== Blood acylcarnitines in fasting lean and obese men before and after intranasal oxytocin or placebo ==

Healthy lean and obese men took part in a crossover trial. On separate visits they received either a single 24 IU intranasal dose of oxytocin or a placebo spray, and blood was drawn while fasting, just before dosing and 55 minutes later, before a test meal. Oxytocin is a hypothalamic neuropeptide that has been reported to reduce food intake and to affect fat metabolism. Acylcarnitines are fatty acids bound to carnitine for transport into mitochondria, so their circulating levels reflect fatty acid oxidation.

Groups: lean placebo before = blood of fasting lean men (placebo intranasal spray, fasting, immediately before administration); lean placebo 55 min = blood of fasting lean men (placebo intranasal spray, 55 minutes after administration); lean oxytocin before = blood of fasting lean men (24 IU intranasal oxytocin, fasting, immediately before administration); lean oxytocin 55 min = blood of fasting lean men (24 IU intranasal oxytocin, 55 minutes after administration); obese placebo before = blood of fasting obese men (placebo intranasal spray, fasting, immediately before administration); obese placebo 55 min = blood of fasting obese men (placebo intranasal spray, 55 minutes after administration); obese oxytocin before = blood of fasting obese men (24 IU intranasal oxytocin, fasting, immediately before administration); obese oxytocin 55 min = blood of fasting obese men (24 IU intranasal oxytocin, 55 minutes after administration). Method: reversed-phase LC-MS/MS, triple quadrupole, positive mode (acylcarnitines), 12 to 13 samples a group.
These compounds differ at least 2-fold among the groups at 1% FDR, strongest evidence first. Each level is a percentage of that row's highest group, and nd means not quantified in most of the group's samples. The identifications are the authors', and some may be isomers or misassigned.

compound,lean placebo before,lean placebo 55 min,lean oxytocin before,lean oxytocin 55 min,obese placebo before,obese placebo 55 min,obese oxytocin before,obese oxytocin 55 min
CAR 20:1,83,100,100,88,46,52,49,56
CAR 18:3,100,89,80,69,45,48,54,66
CAR 18:2;OH,100,90,97,72,50,44,44,58
CAR 20:2,100,99,91,76,46,53,57,73
CAR 14:1,78,57,100,62,41,46,53,57
CAR 12:0;OH,83,57,100,74,49,55,62,66

The acylcarnitines that vary most are long-chain or unsaturated species (20:1, 18:3, 20:2, 14:1) and hydroxylated ones (18:2;OH, 12:0;OH). They are higher in the lean groups than in the obese groups at both visits and both time points, often nearly twice as high. After oxytocin, all six fall in lean men and rise in obese men, so the lean–obese gap is narrowest 55 minutes after oxytocin. Within-group spread is large, so these differences should be read with caution.